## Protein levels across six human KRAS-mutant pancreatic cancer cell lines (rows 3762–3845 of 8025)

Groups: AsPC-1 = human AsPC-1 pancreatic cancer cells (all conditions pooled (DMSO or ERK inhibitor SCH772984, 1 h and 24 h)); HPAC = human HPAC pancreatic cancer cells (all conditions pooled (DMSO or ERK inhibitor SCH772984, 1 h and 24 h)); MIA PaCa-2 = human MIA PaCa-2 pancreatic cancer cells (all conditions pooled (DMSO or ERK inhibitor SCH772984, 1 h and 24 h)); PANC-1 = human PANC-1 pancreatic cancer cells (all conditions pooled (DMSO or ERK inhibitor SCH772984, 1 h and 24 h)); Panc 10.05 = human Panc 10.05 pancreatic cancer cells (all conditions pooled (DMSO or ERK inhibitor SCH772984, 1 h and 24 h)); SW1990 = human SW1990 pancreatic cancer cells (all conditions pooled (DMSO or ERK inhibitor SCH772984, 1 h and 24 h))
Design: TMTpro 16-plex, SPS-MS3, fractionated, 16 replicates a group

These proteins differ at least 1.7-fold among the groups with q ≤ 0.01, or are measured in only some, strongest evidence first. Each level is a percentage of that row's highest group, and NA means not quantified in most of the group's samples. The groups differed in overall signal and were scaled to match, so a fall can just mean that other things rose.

Gene	Accession	Name	AsPC-1	HPAC	MIA PaCa-2	PANC-1	Panc 10.05	SW1990
RDH14	Q9HBH5	Retinol dehydrogenase 14	16	92	60	100	50	92
ANKRD17	O75179	Ankyrin repeat domain-containing protein 17	42	39	100	24	16	28
CCDC25	Q86WR0	Coiled-coil domain-containing protein 25	100	21	75	19	16	59
NBEAL1	Q6ZS30	Neurobeachin-like protein 1	100	61	22	NA	93	16
ANKRD44	Q8N8A2	Serine/threonine-protein phosphatase 6 regulatory ankyrin repeat subunit B	93	NA	16	100	NA	26
TRAPPC2L	Q9UL33	Trafficking protein particle complex subunit 2-like protein	78	56	16	35	100	98
GCSH	P23434	Glycine cleavage system H protein, mitochondrial	60	83	100	16	19	56
RBM3	P98179	RNA-binding protein 3	35	67	81	100	41	16
BLVRB	P30043	Flavin reductase (NADPH)	100	38	28	16	33	79
TPP2	P29144	Tripeptidyl-peptidase 2	56	85	16	20	29	100
RRAS	P10301	Ras-related protein R-Ras	100	30	16	40	18	35
DENND5A	Q6IQ26	DENN domain-containing protein 5A	NA	NA	24	100	NA	16
CERT1	Q9Y5P4	Ceramide transfer protein	30	21	100	20	27	16
GPATCH2	Q9NW75	G patch domain-containing protein 2	39	29	100	79	16	16
GUSB	P08236	Beta-glucuronidase	66	16	71	38	54	100
SELENOH	Q8IZQ5	Selenoprotein H	NA	100	16	23	NA	71
SHFL	Q9NUL5	Shiftless antiviral inhibitor of ribosomal frameshifting protein	33	40	16	17	83	100
RAP1GAP	P47736	Rap1 GTPase-activating protein 1	100	20	NA	NA	16	NA
ACOT4	Q8N9L9	Peroxisomal succinyl-coenzyme A thioesterase	25	NA	NA	NA	100	16
RAB31	Q13636	Ras-related protein Rab-31	100	69	16	83	47	82
CNOT7	Q9UIV1	CCR4-NOT transcription complex subunit 7	60	64	63	24	100	16
CERS2	Q96G23	Ceramide synthase 2	100	31	59	26	47	16
SNX30	Q5VWJ9	Sorting nexin-30	16	NA	91	86	NA	100
SEMA3B	Q13214	Semaphorin-3B	100	NA	NA	NA	15	39
TSPAN6	O43657	Tetraspanin-6	27	100	NA	16	23	26
RP9	Q8TA86	Retinitis pigmentosa 9 protein	100	68	60	60	16	58
MGAT1	P26572	Alpha-1,3-mannosyl-glycoprotein 2-beta-N-acetylglucosaminyltransferase	49	19	33	16	NA	100
TYMP	P19971	Thymidine phosphorylase	18	22	NA	33	16	100
SS18L1	O75177	Calcium-responsive transactivator	16	67	NA	NA	NA	100
SMG5	Q9UPR3	Nonsense-mediated mRNA decay factor SMG5	75	100	93	83	92	16
EMC10	Q5UCC4	ER membrane protein complex subunit 10	16	81	33	51	22	100
CLPTM1L	Q96KA5	Lipid scramblase CLPTM1L	21	100	52	75	16	35
AAGAB	Q6PD74	Alpha- and gamma-adaptin-binding protein p34	21	28	48	72	100	16
RAPH1	Q70E73	Ras-associated and pleckstrin homology domains-containing protein 1	22	40	100	16	23	81
GALNT6	Q8NCL4	Polypeptide N-acetylgalactosaminyltransferase 6	NA	49	NA	16	31	100
KDELR1/KDELR2	P24390	ER lumen protein-retaining receptor 1	61	100	22	22	69	16
GNS	P15586	N-acetylglucosamine-6-sulfatase	97	51	35	100	43	16
GGA1	Q9UJY5	ADP-ribosylation factor-binding protein GGA1	18	75	16	35	59	100
EIF5	P55010	Eukaryotic translation initiation factor 5	24	30	26	16	21	100
PAK4	O96013	Serine/threonine-protein kinase PAK 4	31	16	35	100	44	19
TNFRSF10A	O00220	Tumor necrosis factor receptor superfamily member 10A	100	32	16	29	19	62
RPS25	P62851	Small ribosomal subunit protein eS25	53	19	25	17	16	100
POLR2C	P19387	DNA-directed RNA polymerase II subunit RPB3	83	81	73	100	16	38
MANF	P55145	Mesencephalic astrocyte-derived neurotrophic factor	23	38	16	19	16	100
TVP23B/TVP23C	Q9NYZ1	Golgi apparatus membrane protein TVP23 homolog B	34	65	77	100	16	23
TBPL1	P62380	TATA box-binding protein-like 1	98	60	16	100	51	55
AMDHD2	Q9Y303	N-acetylglucosamine-6-phosphate deacetylase	54	16	23	19	34	100
DIP2A	Q14689	Disco-interacting protein 2 homolog A	100	33	16	35	21	22
FAM120A	Q9NZB2	Constitutive coactivator of PPAR-gamma-like protein 1	53	55	31	16	100	58
SQSTM1	Q13501	Sequestosome-1	100	46	16	31	54	34
MTA1	Q13330	Metastasis-associated protein MTA1	16	65	100	23	20	72
UBE2M	P61081	NEDD8-conjugating enzyme Ubc12	16	44	38	100	39	23
COASY	Q13057	Bifunctional coenzyme A synthase	26	28	51	16	100	35
CAAP1	Q9H8G2	Caspase activity and apoptosis inhibitor 1	16	100	31	45	50	16
PACSIN3	Q9UKS6	Protein kinase C and casein kinase substrate in neurons protein 3	21	28	27	16	53	100
REST	Q13127	RE1-silencing transcription factor	NA	16	NA	NA	100	97
CASC3	O15234	Protein CASC3	45	16	100	69	25	82
GINS1	Q14691	DNA replication complex GINS protein PSF1	34	100	81	29	16	86
DNAJB14	Q8TBM8	DnaJ homolog subfamily B member 14	100	50	16	36	33	30
SMARCE1	Q969G3	SWI/SNF-related matrix-associated actin-dependent regulator of chromatin subfamily E member 1	42	65	16	100	16	49
CIZ1	Q9ULV3	Cip1-interacting zinc finger protein	16	36	73	16	100	67
RBFOX2/RBFOX1/RBFOX3	O43251	RNA binding protein fox-1 homolog 2	31	52	63	71	16	100
CDV3	Q9UKY7	Protein CDV3 homolog	20	16	18	31	23	100
KIFBP	Q96EK5	KIF-binding protein	18	16	28	86	100	26
CDK5	Q00535	Cyclin-dependent kinase 5	47	100	30	24	84	16
RABGEF1	Q9UJ41	Rab5 GDP/GTP exchange factor	90	36	100	88	16	78
TBC1D24	Q9ULP9	TBC1 domain family member 24	100	53	60	98	16	43
TMC5	Q6UXY8	Transmembrane channel-like protein 5	100	NA	NA	NA	9	NA
FRMD6	Q96NE9	FERM domain-containing protein 6	NA	31	NA	26	100	16
GIPC1	O14908	PDZ domain-containing protein GIPC1	30	16	43	17	100	26
NPC1	O15118	NPC intracellular cholesterol transporter 1	100	21	16	54	22	16
CRLF3	Q8IUI8	Cytokine receptor-like factor 3	20	16	23	100	51	61
ADAT1	Q9BUB4	tRNA-specific adenosine deaminase 1	16	NA	100	NA	73	90
NDOR1	Q9UHB4	NADPH-dependent diflavin oxidoreductase 1	16	25	100	NA	74	33
FRMD8	Q9BZ67	FERM domain-containing protein 8	100	36	66	75	54	16
TMCO1	Q9UM00	Calcium load-activated calcium channel	78	16	35	97	87	100
MCF2L	O15068	Guanine nucleotide exchange factor DBS	100	21	16	NA	NA	NA
WDR13	Q9H1Z4	WD repeat-containing protein 13	100	25	82	70	41	16
CCNC	P24863	Cyclin-C	16	100	38	77	NA	32
RPS19	P39019	Small ribosomal subunit protein eS19	98	16	38	100	65	88
BAX	Q07812	Apoptosis regulator BAX	25	55	25	16	55	100
PPP1CB	P62140	Serine/threonine-protein phosphatase PP1-beta catalytic subunit	99	100	28	16	21	85
GPATCH1	Q9BRR8	G patch domain-containing protein 1	32	22	48	100	16	22
CEP55	Q53EZ4	Centrosomal protein of 55 kDa	28	16	48	63	100	20